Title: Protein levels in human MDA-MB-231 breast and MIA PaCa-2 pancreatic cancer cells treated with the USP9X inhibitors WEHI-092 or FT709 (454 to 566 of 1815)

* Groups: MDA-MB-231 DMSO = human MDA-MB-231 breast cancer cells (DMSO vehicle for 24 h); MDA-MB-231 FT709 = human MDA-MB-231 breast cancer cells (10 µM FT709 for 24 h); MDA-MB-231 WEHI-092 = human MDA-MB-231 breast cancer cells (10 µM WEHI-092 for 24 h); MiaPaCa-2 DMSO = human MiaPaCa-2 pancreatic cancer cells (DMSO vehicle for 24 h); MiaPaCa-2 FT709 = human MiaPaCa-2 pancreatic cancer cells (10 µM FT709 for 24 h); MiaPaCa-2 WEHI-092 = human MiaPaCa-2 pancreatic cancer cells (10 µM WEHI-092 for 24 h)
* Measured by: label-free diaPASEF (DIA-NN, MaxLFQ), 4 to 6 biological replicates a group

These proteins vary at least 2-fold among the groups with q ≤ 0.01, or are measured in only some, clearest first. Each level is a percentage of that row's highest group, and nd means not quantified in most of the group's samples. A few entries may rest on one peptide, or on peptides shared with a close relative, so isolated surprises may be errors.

UGGT2/UGGT1: MDA-MB-231 DMSO = 27, MDA-MB-231 FT709 = 33, MDA-MB-231 WEHI-092 = 32, MiaPaCa-2 DMSO = 78, MiaPaCa-2 FT709 = 79, MiaPaCa-2 WEHI-092 = 100; WDR1: MDA-MB-231 DMSO = 100, MDA-MB-231 FT709 = 98, MDA-MB-231 WEHI-092 = 91, MiaPaCa-2 DMSO = 41, MiaPaCa-2 FT709 = 42, MiaPaCa-2 WEHI-092 = 42; AKT3: MDA-MB-231 DMSO = 100, MDA-MB-231 FT709 = 96, MDA-MB-231 WEHI-092 = 76, MiaPaCa-2 DMSO = 21, MiaPaCa-2 FT709 = 15, MiaPaCa-2 WEHI-092 = nd; ANO10: MDA-MB-231 DMSO = 83, MDA-MB-231 FT709 = 92, MDA-MB-231 WEHI-092 = 100, MiaPaCa-2 DMSO = 30, MiaPaCa-2 FT709 = 30, MiaPaCa-2 WEHI-092 = 35; DCPS: MDA-MB-231 DMSO = 98, MDA-MB-231 FT709 = 100, MDA-MB-231 WEHI-092 = 77, MiaPaCa-2 DMSO = 40, MiaPaCa-2 FT709 = 40, MiaPaCa-2 WEHI-092 = 29; RFC4: MDA-MB-231 DMSO = 98, MDA-MB-231 FT709 = 100, MDA-MB-231 WEHI-092 = 97, MiaPaCa-2 DMSO = 42, MiaPaCa-2 FT709 = 42, MiaPaCa-2 WEHI-092 = 42; MYL9: MDA-MB-231 DMSO = 99, MDA-MB-231 FT709 = 100, MDA-MB-231 WEHI-092 = 91, MiaPaCa-2 DMSO = 45, MiaPaCa-2 FT709 = 43, MiaPaCa-2 WEHI-092 = 42; UBE2E1/UBE2E3/UBE2E2: MDA-MB-231 DMSO = 90, MDA-MB-231 FT709 = 90, MDA-MB-231 WEHI-092 = 100, MiaPaCa-2 DMSO = 40, MiaPaCa-2 FT709 = 35, MiaPaCa-2 WEHI-092 = 34; PGAM5: MDA-MB-231 DMSO = 44, MDA-MB-231 FT709 = 43, MDA-MB-231 WEHI-092 = 44, MiaPaCa-2 DMSO = 95, MiaPaCa-2 FT709 = 97, MiaPaCa-2 WEHI-092 = 100.
ABHD10: MDA-MB-231 DMSO = 41, MDA-MB-231 FT709 = 43, MDA-MB-231 WEHI-092 = 41, MiaPaCa-2 DMSO = 95, MiaPaCa-2 FT709 = 100, MiaPaCa-2 WEHI-092 = 100; HACD2: MDA-MB-231 DMSO = 33, MDA-MB-231 FT709 = 31, MDA-MB-231 WEHI-092 = 33, MiaPaCa-2 DMSO = 83, MiaPaCa-2 FT709 = 84, MiaPaCa-2 WEHI-092 = 100; SMARCE1: MDA-MB-231 DMSO = 100, MDA-MB-231 FT709 = 100, MDA-MB-231 WEHI-092 = 97, MiaPaCa-2 DMSO = 36, MiaPaCa-2 FT709 = 34, MiaPaCa-2 WEHI-092 = 34; RUVBL2: MDA-MB-231 DMSO = 46, MDA-MB-231 FT709 = 47, MDA-MB-231 WEHI-092 = 51, MiaPaCa-2 DMSO = 95, MiaPaCa-2 FT709 = 99, MiaPaCa-2 WEHI-092 = 100; RRP12: MDA-MB-231 DMSO = 45, MDA-MB-231 FT709 = 49, MDA-MB-231 WEHI-092 = 48, MiaPaCa-2 DMSO = 91, MiaPaCa-2 FT709 = 97, MiaPaCa-2 WEHI-092 = 100; UCHL3: MDA-MB-231 DMSO = 100, MDA-MB-231 FT709 = 85, MDA-MB-231 WEHI-092 = 89, MiaPaCa-2 DMSO = 35, MiaPaCa-2 FT709 = 34, MiaPaCa-2 WEHI-092 = 26; PTPRF: MDA-MB-231 DMSO = 43, MDA-MB-231 FT709 = 41, MDA-MB-231 WEHI-092 = 39, MiaPaCa-2 DMSO = 90, MiaPaCa-2 FT709 = 100, MiaPaCa-2 WEHI-092 = 90; OSTF1: MDA-MB-231 DMSO = 93, MDA-MB-231 FT709 = 95, MDA-MB-231 WEHI-092 = 100, MiaPaCa-2 DMSO = 24, MiaPaCa-2 FT709 = 22, MiaPaCa-2 WEHI-092 = 23; PC: MDA-MB-231 DMSO = 94, MDA-MB-231 FT709 = 100, MDA-MB-231 WEHI-092 = 92, MiaPaCa-2 DMSO = 45, MiaPaCa-2 FT709 = 48, MiaPaCa-2 WEHI-092 = 44.
AK6: MDA-MB-231 DMSO = 100, MDA-MB-231 FT709 = 91, MDA-MB-231 WEHI-092 = 94, MiaPaCa-2 DMSO = 45, MiaPaCa-2 FT709 = 46, MiaPaCa-2 WEHI-092 = 31; TPI1: MDA-MB-231 DMSO = 48, MDA-MB-231 FT709 = 48, MDA-MB-231 WEHI-092 = 48, MiaPaCa-2 DMSO = 98, MiaPaCa-2 FT709 = 98, MiaPaCa-2 WEHI-092 = 100; ATP5MF: MDA-MB-231 DMSO = 37, MDA-MB-231 FT709 = 39, MDA-MB-231 WEHI-092 = 37, MiaPaCa-2 DMSO = 87, MiaPaCa-2 FT709 = 92, MiaPaCa-2 WEHI-092 = 100; CC2D1A: MDA-MB-231 DMSO = 100, MDA-MB-231 FT709 = 66, MDA-MB-231 WEHI-092 = 74, MiaPaCa-2 DMSO = 50, MiaPaCa-2 FT709 = 32, MiaPaCa-2 WEHI-092 = 38; GRB2: MDA-MB-231 DMSO = 100, MDA-MB-231 FT709 = 78, MDA-MB-231 WEHI-092 = 91, MiaPaCa-2 DMSO = 67, MiaPaCa-2 FT709 = 41, MiaPaCa-2 WEHI-092 = 50; AKAP17A: MDA-MB-231 DMSO = 39, MDA-MB-231 FT709 = 39, MDA-MB-231 WEHI-092 = 45, MiaPaCa-2 DMSO = 93, MiaPaCa-2 FT709 = 100, MiaPaCa-2 WEHI-092 = 100; TXNRD1: MDA-MB-231 DMSO = 43, MDA-MB-231 FT709 = 44, MDA-MB-231 WEHI-092 = 46, MiaPaCa-2 DMSO = 91, MiaPaCa-2 FT709 = 97, MiaPaCa-2 WEHI-092 = 100; ATP1A1: MDA-MB-231 DMSO = 93, MDA-MB-231 FT709 = 96, MDA-MB-231 WEHI-092 = 100, MiaPaCa-2 DMSO = 46, MiaPaCa-2 FT709 = 48, MiaPaCa-2 WEHI-092 = 47; DIAPH3: MDA-MB-231 DMSO = 100, MDA-MB-231 FT709 = 77, MDA-MB-231 WEHI-092 = 83, MiaPaCa-2 DMSO = 33, MiaPaCa-2 FT709 = 29, MiaPaCa-2 WEHI-092 = 37.
TAX1BP3: MDA-MB-231 DMSO = 100, MDA-MB-231 FT709 = 89, MDA-MB-231 WEHI-092 = 60, MiaPaCa-2 DMSO = 53, MiaPaCa-2 FT709 = 46, MiaPaCa-2 WEHI-092 = 32; PACS1: MDA-MB-231 DMSO = 100, MDA-MB-231 FT709 = 87, MDA-MB-231 WEHI-092 = 87, MiaPaCa-2 DMSO = 52, MiaPaCa-2 FT709 = 33, MiaPaCa-2 WEHI-092 = 28; STXBP3: MDA-MB-231 DMSO = 40, MDA-MB-231 FT709 = 43, MDA-MB-231 WEHI-092 = 42, MiaPaCa-2 DMSO = 89, MiaPaCa-2 FT709 = 96, MiaPaCa-2 WEHI-092 = 100; OPA1: MDA-MB-231 DMSO = 46, MDA-MB-231 FT709 = 46, MDA-MB-231 WEHI-092 = 51, MiaPaCa-2 DMSO = 100, MiaPaCa-2 FT709 = 100, MiaPaCa-2 WEHI-092 = 99; GART: MDA-MB-231 DMSO = 47, MDA-MB-231 FT709 = 49, MDA-MB-231 WEHI-092 = 49, MiaPaCa-2 DMSO = 96, MiaPaCa-2 FT709 = 100, MiaPaCa-2 WEHI-092 = 99; TUBB3/TUBB6: MDA-MB-231 DMSO = 52, MDA-MB-231 FT709 = 51, MDA-MB-231 WEHI-092 = 45, MiaPaCa-2 DMSO = 99, MiaPaCa-2 FT709 = 100, MiaPaCa-2 WEHI-092 = 99; ISYNA1: MDA-MB-231 DMSO = 39, MDA-MB-231 FT709 = 39, MDA-MB-231 WEHI-092 = 39, MiaPaCa-2 DMSO = 100, MiaPaCa-2 FT709 = 89, MiaPaCa-2 WEHI-092 = 77; LMAN1: MDA-MB-231 DMSO = 46, MDA-MB-231 FT709 = 49, MDA-MB-231 WEHI-092 = 54, MiaPaCa-2 DMSO = 90, MiaPaCa-2 FT709 = 100, MiaPaCa-2 WEHI-092 = 97; RSL1D1: MDA-MB-231 DMSO = 44, MDA-MB-231 FT709 = 49, MDA-MB-231 WEHI-092 = 49, MiaPaCa-2 DMSO = 88, MiaPaCa-2 FT709 = 99, MiaPaCa-2 WEHI-092 = 100.
DLD: MDA-MB-231 DMSO = 42, MDA-MB-231 FT709 = 44, MDA-MB-231 WEHI-092 = 47, MiaPaCa-2 DMSO = 91, MiaPaCa-2 FT709 = 95, MiaPaCa-2 WEHI-092 = 100; ATP2B4: MDA-MB-231 DMSO = 37, MDA-MB-231 FT709 = 36, MDA-MB-231 WEHI-092 = 43, MiaPaCa-2 DMSO = 97, MiaPaCa-2 FT709 = 100, MiaPaCa-2 WEHI-092 = 94; PPIB: MDA-MB-231 DMSO = 42, MDA-MB-231 FT709 = 48, MDA-MB-231 WEHI-092 = 52, MiaPaCa-2 DMSO = 87, MiaPaCa-2 FT709 = 100, MiaPaCa-2 WEHI-092 = 99; UGGT1: MDA-MB-231 DMSO = 45, MDA-MB-231 FT709 = 45, MDA-MB-231 WEHI-092 = 48, MiaPaCa-2 DMSO = 95, MiaPaCa-2 FT709 = 98, MiaPaCa-2 WEHI-092 = 100; ATP5F1EP2: MDA-MB-231 DMSO = 20, MDA-MB-231 FT709 = 23, MDA-MB-231 WEHI-092 = 26, MiaPaCa-2 DMSO = 76, MiaPaCa-2 FT709 = 90, MiaPaCa-2 WEHI-092 = 100; TEX264: MDA-MB-231 DMSO = 100, MDA-MB-231 FT709 = 98, MDA-MB-231 WEHI-092 = 99, MiaPaCa-2 DMSO = 42, MiaPaCa-2 FT709 = 41, MiaPaCa-2 WEHI-092 = 43; FEN1: MDA-MB-231 DMSO = 99, MDA-MB-231 FT709 = 98, MDA-MB-231 WEHI-092 = 100, MiaPaCa-2 DMSO = 41, MiaPaCa-2 FT709 = 42, MiaPaCa-2 WEHI-092 = 42; B2M: MDA-MB-231 DMSO = 100, MDA-MB-231 FT709 = 68, MDA-MB-231 WEHI-092 = 81, MiaPaCa-2 DMSO = 16, MiaPaCa-2 FT709 = 19, MiaPaCa-2 WEHI-092 = 14; RRBP1: MDA-MB-231 DMSO = 98, MDA-MB-231 FT709 = 100, MDA-MB-231 WEHI-092 = 94, MiaPaCa-2 DMSO = 43, MiaPaCa-2 FT709 = 51, MiaPaCa-2 WEHI-092 = 47.
SMARCB1: MDA-MB-231 DMSO = 97, MDA-MB-231 FT709 = 100, MDA-MB-231 WEHI-092 = 99, MiaPaCa-2 DMSO = 35, MiaPaCa-2 FT709 = 32, MiaPaCa-2 WEHI-092 = 36; RFC5: MDA-MB-231 DMSO = 100, MDA-MB-231 FT709 = 100, MDA-MB-231 WEHI-092 = 95, MiaPaCa-2 DMSO = 39, MiaPaCa-2 FT709 = 41, MiaPaCa-2 WEHI-092 = 43; GYS1: MDA-MB-231 DMSO = 41, MDA-MB-231 FT709 = 41, MDA-MB-231 WEHI-092 = 55, MiaPaCa-2 DMSO = 92, MiaPaCa-2 FT709 = 92, MiaPaCa-2 WEHI-092 = 100; TMPO: MDA-MB-231 DMSO = 100, MDA-MB-231 FT709 = 99, MDA-MB-231 WEHI-092 = 93, MiaPaCa-2 DMSO = 42, MiaPaCa-2 FT709 = 41, MiaPaCa-2 WEHI-092 = 42; RARS2: MDA-MB-231 DMSO = 40, MDA-MB-231 FT709 = 42, MDA-MB-231 WEHI-092 = 44, MiaPaCa-2 DMSO = 100, MiaPaCa-2 FT709 = 96, MiaPaCa-2 WEHI-092 = 97; VDAC3: MDA-MB-231 DMSO = 47, MDA-MB-231 FT709 = 48, MDA-MB-231 WEHI-092 = 49, MiaPaCa-2 DMSO = 91, MiaPaCa-2 FT709 = 97, MiaPaCa-2 WEHI-092 = 100; GRPEL2: MDA-MB-231 DMSO = 35, MDA-MB-231 FT709 = 37, MDA-MB-231 WEHI-092 = 33, MiaPaCa-2 DMSO = 76, MiaPaCa-2 FT709 = 90, MiaPaCa-2 WEHI-092 = 100; DNAJC30: MDA-MB-231 DMSO = 25, MDA-MB-231 FT709 = 27, MDA-MB-231 WEHI-092 = 34, MiaPaCa-2 DMSO = 85, MiaPaCa-2 FT709 = 93, MiaPaCa-2 WEHI-092 = 100; SLC1A4: MDA-MB-231 DMSO = 46, MDA-MB-231 FT709 = 47, MDA-MB-231 WEHI-092 = 31, MiaPaCa-2 DMSO = 86, MiaPaCa-2 FT709 = 100, MiaPaCa-2 WEHI-092 = 95.
DPP9: MDA-MB-231 DMSO = 46, MDA-MB-231 FT709 = 47, MDA-MB-231 WEHI-092 = 43, MiaPaCa-2 DMSO = 98, MiaPaCa-2 FT709 = 100, MiaPaCa-2 WEHI-092 = 88; CPNE3: MDA-MB-231 DMSO = 93, MDA-MB-231 FT709 = 90, MDA-MB-231 WEHI-092 = 100, MiaPaCa-2 DMSO = 52, MiaPaCa-2 FT709 = 45, MiaPaCa-2 WEHI-092 = 47; HSDL1: MDA-MB-231 DMSO = 41, MDA-MB-231 FT709 = 44, MDA-MB-231 WEHI-092 = 44, MiaPaCa-2 DMSO = 92, MiaPaCa-2 FT709 = 94, MiaPaCa-2 WEHI-092 = 100; EPHA4: MDA-MB-231 DMSO = 17, MDA-MB-231 FT709 = 29, MDA-MB-231 WEHI-092 = nd, MiaPaCa-2 DMSO = 86, MiaPaCa-2 FT709 = 100, MiaPaCa-2 WEHI-092 = 95; RTN4IP1: MDA-MB-231 DMSO = 32, MDA-MB-231 FT709 = 38, MDA-MB-231 WEHI-092 = 43, MiaPaCa-2 DMSO = 81, MiaPaCa-2 FT709 = 90, MiaPaCa-2 WEHI-092 = 100; FMNL3/FMNL2: MDA-MB-231 DMSO = 28, MDA-MB-231 FT709 = 30, MDA-MB-231 WEHI-092 = 28, MiaPaCa-2 DMSO = 100, MiaPaCa-2 FT709 = 99, MiaPaCa-2 WEHI-092 = 88; ALDH6A1: MDA-MB-231 DMSO = 43, MDA-MB-231 FT709 = 46, MDA-MB-231 WEHI-092 = 55, MiaPaCa-2 DMSO = 92, MiaPaCa-2 FT709 = 91, MiaPaCa-2 WEHI-092 = 100; NIBAN2: MDA-MB-231 DMSO = 97, MDA-MB-231 FT709 = 97, MDA-MB-231 WEHI-092 = 100, MiaPaCa-2 DMSO = 43, MiaPaCa-2 FT709 = 46, MiaPaCa-2 WEHI-092 = 44; PUS1: MDA-MB-231 DMSO = 37, MDA-MB-231 FT709 = 37, MDA-MB-231 WEHI-092 = 39, MiaPaCa-2 DMSO = 94, MiaPaCa-2 FT709 = 100, MiaPaCa-2 WEHI-092 = 92.
TTK: MDA-MB-231 DMSO = 100, MDA-MB-231 FT709 = 70, MDA-MB-231 WEHI-092 = 70, MiaPaCa-2 DMSO = 26, MiaPaCa-2 FT709 = 20, MiaPaCa-2 WEHI-092 = 16; STRBP: MDA-MB-231 DMSO = 37, MDA-MB-231 FT709 = 34, MDA-MB-231 WEHI-092 = 41, MiaPaCa-2 DMSO = 99, MiaPaCa-2 FT709 = 98, MiaPaCa-2 WEHI-092 = 100; EPB41: MDA-MB-231 DMSO = 36, MDA-MB-231 FT709 = 36, MDA-MB-231 WEHI-092 = 32, MiaPaCa-2 DMSO = 94, MiaPaCa-2 FT709 = 100, MiaPaCa-2 WEHI-092 = 96; PNPT1: MDA-MB-231 DMSO = 46, MDA-MB-231 FT709 = 48, MDA-MB-231 WEHI-092 = 49, MiaPaCa-2 DMSO = 89, MiaPaCa-2 FT709 = 93, MiaPaCa-2 WEHI-092 = 100; SPRY4: MDA-MB-231 DMSO = 38, MDA-MB-231 FT709 = 44, MDA-MB-231 WEHI-092 = 48, MiaPaCa-2 DMSO = 98, MiaPaCa-2 FT709 = 94, MiaPaCa-2 WEHI-092 = 100; CDCA8: MDA-MB-231 DMSO = 84, MDA-MB-231 FT709 = 89, MDA-MB-231 WEHI-092 = 100, MiaPaCa-2 DMSO = 29, MiaPaCa-2 FT709 = 31, MiaPaCa-2 WEHI-092 = 32; CEP97: MDA-MB-231 DMSO = 100, MDA-MB-231 FT709 = 72, MDA-MB-231 WEHI-092 = 75, MiaPaCa-2 DMSO = 31, MiaPaCa-2 FT709 = 27, MiaPaCa-2 WEHI-092 = 34; SLC25A17: MDA-MB-231 DMSO = 36, MDA-MB-231 FT709 = 34, MDA-MB-231 WEHI-092 = 37, MiaPaCa-2 DMSO = 92, MiaPaCa-2 FT709 = 95, MiaPaCa-2 WEHI-092 = 100; UBR7: MDA-MB-231 DMSO = 100, MDA-MB-231 FT709 = 88, MDA-MB-231 WEHI-092 = 89, MiaPaCa-2 DMSO = 38, MiaPaCa-2 FT709 = 29, MiaPaCa-2 WEHI-092 = 32.
NEDD1: MDA-MB-231 DMSO = 100, MDA-MB-231 FT709 = 89, MDA-MB-231 WEHI-092 = 96, MiaPaCa-2 DMSO = 37, MiaPaCa-2 FT709 = 31, MiaPaCa-2 WEHI-092 = 36; ZNF768: MDA-MB-231 DMSO = 31, MDA-MB-231 FT709 = 23, MDA-MB-231 WEHI-092 = 30, MiaPaCa-2 DMSO = 100, MiaPaCa-2 FT709 = 97, MiaPaCa-2 WEHI-092 = 99; MDP1: MDA-MB-231 DMSO = 100, MDA-MB-231 FT709 = 95, MDA-MB-231 WEHI-092 = 83, MiaPaCa-2 DMSO = 23, MiaPaCa-2 FT709 = 24, MiaPaCa-2 WEHI-092 = nd; RUNX1: MDA-MB-231 DMSO = 100, MDA-MB-231 FT709 = 93, MDA-MB-231 WEHI-092 = 91, MiaPaCa-2 DMSO = 38, MiaPaCa-2 FT709 = 25, MiaPaCa-2 WEHI-092 = 17; LAMP1: MDA-MB-231 DMSO = 34, MDA-MB-231 FT709 = 37, MDA-MB-231 WEHI-092 = 43, MiaPaCa-2 DMSO = 80, MiaPaCa-2 FT709 = 85, MiaPaCa-2 WEHI-092 = 100; CHMP4B: MDA-MB-231 DMSO = 100, MDA-MB-231 FT709 = 84, MDA-MB-231 WEHI-092 = 96, MiaPaCa-2 DMSO = 51, MiaPaCa-2 FT709 = 35, MiaPaCa-2 WEHI-092 = 37; ARPC1A: MDA-MB-231 DMSO = 93, MDA-MB-231 FT709 = 93, MDA-MB-231 WEHI-092 = 100, MiaPaCa-2 DMSO = 43, MiaPaCa-2 FT709 = 45, MiaPaCa-2 WEHI-092 = 46; DFFA: MDA-MB-231 DMSO = 37, MDA-MB-231 FT709 = 38, MDA-MB-231 WEHI-092 = 41, MiaPaCa-2 DMSO = 100, MiaPaCa-2 FT709 = 86, MiaPaCa-2 WEHI-092 = 72; SYNM: MDA-MB-231 DMSO = 100, MDA-MB-231 FT709 = 78, MDA-MB-231 WEHI-092 = 69, MiaPaCa-2 DMSO = 45, MiaPaCa-2 FT709 = 23, MiaPaCa-2 WEHI-092 = 38.
CLIC4: MDA-MB-231 DMSO = 95, MDA-MB-231 FT709 = 97, MDA-MB-231 WEHI-092 = 100, MiaPaCa-2 DMSO = 52, MiaPaCa-2 FT709 = 51, MiaPaCa-2 WEHI-092 = 46; EBP: MDA-MB-231 DMSO = 35, MDA-MB-231 FT709 = 37, MDA-MB-231 WEHI-092 = 35, MiaPaCa-2 DMSO = 100, MiaPaCa-2 FT709 = 99, MiaPaCa-2 WEHI-092 = 90; CYTH1: MDA-MB-231 DMSO = 100, MDA-MB-231 FT709 = 84, MDA-MB-231 WEHI-092 = 94, MiaPaCa-2 DMSO = 29, MiaPaCa-2 FT709 = 24, MiaPaCa-2 WEHI-092 = 23; RPA3: MDA-MB-231 DMSO = 100, MDA-MB-231 FT709 = 86, MDA-MB-231 WEHI-092 = 84, MiaPaCa-2 DMSO = 42, MiaPaCa-2 FT709 = 36, MiaPaCa-2 WEHI-092 = 34; CTNND1: MDA-MB-231 DMSO = 100, MDA-MB-231 FT709 = 76, MDA-MB-231 WEHI-092 = 82, MiaPaCa-2 DMSO = 77, MiaPaCa-2 FT709 = 42, MiaPaCa-2 WEHI-092 = 48; ADGRG6: MDA-MB-231 DMSO = 29, MDA-MB-231 FT709 = 32, MDA-MB-231 WEHI-092 = 28, MiaPaCa-2 DMSO = 100, MiaPaCa-2 FT709 = 99, MiaPaCa-2 WEHI-092 = 90; UBA5: MDA-MB-231 DMSO = 41, MDA-MB-231 FT709 = 37, MDA-MB-231 WEHI-092 = 35, MiaPaCa-2 DMSO = 100, MiaPaCa-2 FT709 = 95, MiaPaCa-2 WEHI-092 = 89; KIF5B: MDA-MB-231 DMSO = 100, MDA-MB-231 FT709 = 98, MDA-MB-231 WEHI-092 = 89, MiaPaCa-2 DMSO = 50, MiaPaCa-2 FT709 = 50, MiaPaCa-2 WEHI-092 = 47; SCO2: MDA-MB-231 DMSO = 42, MDA-MB-231 FT709 = 47, MDA-MB-231 WEHI-092 = 40, MiaPaCa-2 DMSO = 95, MiaPaCa-2 FT709 = 100, MiaPaCa-2 WEHI-092 = 99.
PLPBP: MDA-MB-231 DMSO = 46, MDA-MB-231 FT709 = 42, MDA-MB-231 WEHI-092 = 40, MiaPaCa-2 DMSO = 100, MiaPaCa-2 FT709 = 96, MiaPaCa-2 WEHI-092 = 97; PRKACB: MDA-MB-231 DMSO = 100, MDA-MB-231 FT709 = 100, MDA-MB-231 WEHI-092 = 93, MiaPaCa-2 DMSO = 21, MiaPaCa-2 FT709 = nd, MiaPaCa-2 WEHI-092 = nd; CD44: MDA-MB-231 DMSO = 52, MDA-MB-231 FT709 = 51, MDA-MB-231 WEHI-092 = 44, MiaPaCa-2 DMSO = 85, MiaPaCa-2 FT709 = 97, MiaPaCa-2 WEHI-092 = 100; CSDE1: MDA-MB-231 DMSO = 100, MDA-MB-231 FT709 = 87, MDA-MB-231 WEHI-092 = 76, MiaPaCa-2 DMSO = 52, MiaPaCa-2 FT709 = 46, MiaPaCa-2 WEHI-092 = 44; MYPN/PALLD: MDA-MB-231 DMSO = 100, MDA-MB-231 FT709 = 93, MDA-MB-231 WEHI-092 = 78, MiaPaCa-2 DMSO = 36, MiaPaCa-2 FT709 = 33, MiaPaCa-2 WEHI-092 = 27; ANK2/AFG3L2: MDA-MB-231 DMSO = 37, MDA-MB-231 FT709 = 38, MDA-MB-231 WEHI-092 = 35, MiaPaCa-2 DMSO = 83, MiaPaCa-2 FT709 = 86, MiaPaCa-2 WEHI-092 = 100; ECT2: MDA-MB-231 DMSO = 92, MDA-MB-231 FT709 = 86, MDA-MB-231 WEHI-092 = 100, MiaPaCa-2 DMSO = 32, MiaPaCa-2 FT709 = 38, MiaPaCa-2 WEHI-092 = 36; RAP1GDS1: MDA-MB-231 DMSO = 96, MDA-MB-231 FT709 = 99, MDA-MB-231 WEHI-092 = 100, MiaPaCa-2 DMSO = 48, MiaPaCa-2 FT709 = 50, MiaPaCa-2 WEHI-092 = 48; GMFB: MDA-MB-231 DMSO = 100, MDA-MB-231 FT709 = 95, MDA-MB-231 WEHI-092 = 99, MiaPaCa-2 DMSO = 45, MiaPaCa-2 FT709 = 39, MiaPaCa-2 WEHI-092 = 39.
GSTT1: MDA-MB-231 DMSO = 20, MDA-MB-231 FT709 = 24, MDA-MB-231 WEHI-092 = 19, MiaPaCa-2 DMSO = 91, MiaPaCa-2 FT709 = 94, MiaPaCa-2 WEHI-092 = 100; NAXE: MDA-MB-231 DMSO = 43, MDA-MB-231 FT709 = 44, MDA-MB-231 WEHI-092 = 43, MiaPaCa-2 DMSO = 100, MiaPaCa-2 FT709 = 100, MiaPaCa-2 WEHI-092 = 99; ATL3: MDA-MB-231 DMSO = 94, MDA-MB-231 FT709 = 100, MDA-MB-231 WEHI-092 = 93, MiaPaCa-2 DMSO = 43, MiaPaCa-2 FT709 = 46, MiaPaCa-2 WEHI-092 = 43; FAT1: MDA-MB-231 DMSO = 90, MDA-MB-231 FT709 = 97, MDA-MB-231 WEHI-092 = 100, MiaPaCa-2 DMSO = 39, MiaPaCa-2 FT709 = 47, MiaPaCa-2 WEHI-092 = 46; ATP5PB: MDA-MB-231 DMSO = 40, MDA-MB-231 FT709 = 43, MDA-MB-231 WEHI-092 = 47, MiaPaCa-2 DMSO = 91, MiaPaCa-2 FT709 = 92, MiaPaCa-2 WEHI-092 = 100; SLC25A4/SLC25A6: MDA-MB-231 DMSO = 35, MDA-MB-231 FT709 = 36, MDA-MB-231 WEHI-092 = 33, MiaPaCa-2 DMSO = 92, MiaPaCa-2 FT709 = 100, MiaPaCa-2 WEHI-092 = 95; SPINT2: MDA-MB-231 DMSO = 100, MDA-MB-231 FT709 = 93, MDA-MB-231 WEHI-092 = 63, MiaPaCa-2 DMSO = 34, MiaPaCa-2 FT709 = 41, MiaPaCa-2 WEHI-092 = 33; RGS10: MDA-MB-231 DMSO = 95, MDA-MB-231 FT709 = 100, MDA-MB-231 WEHI-092 = 87, MiaPaCa-2 DMSO = 41, MiaPaCa-2 FT709 = 36, MiaPaCa-2 WEHI-092 = 36; S100A4: MDA-MB-231 DMSO = 42, MDA-MB-231 FT709 = 41, MDA-MB-231 WEHI-092 = 35, MiaPaCa-2 DMSO = 100, MiaPaCa-2 FT709 = 88, MiaPaCa-2 WEHI-092 = 72.
KIF20A: MDA-MB-231 DMSO = 100, MDA-MB-231 FT709 = 92, MDA-MB-231 WEHI-092 = 76, MiaPaCa-2 DMSO = 30, MiaPaCa-2 FT709 = 22, MiaPaCa-2 WEHI-092 = 37; RFC2: MDA-MB-231 DMSO = 98, MDA-MB-231 FT709 = 100, MDA-MB-231 WEHI-092 = 99, MiaPaCa-2 DMSO = 41, MiaPaCa-2 FT709 = 44, MiaPaCa-2 WEHI-092 = 42; KIF14: MDA-MB-231 DMSO = 100, MDA-MB-231 FT709 = 85, MDA-MB-231 WEHI-092 = 80, MiaPaCa-2 DMSO = 41, MiaPaCa-2 FT709 = 34, MiaPaCa-2 WEHI-092 = 41; HSPA6: MDA-MB-231 DMSO = 91, MDA-MB-231 FT709 = 88, MDA-MB-231 WEHI-092 = 100, MiaPaCa-2 DMSO = 43, MiaPaCa-2 FT709 = 47, MiaPaCa-2 WEHI-092 = 49; MYH9/MYH10: MDA-MB-231 DMSO = 97, MDA-MB-231 FT709 = 100, MDA-MB-231 WEHI-092 = 94, MiaPaCa-2 DMSO = 45, MiaPaCa-2 FT709 = 43, MiaPaCa-2 WEHI-092 = 42.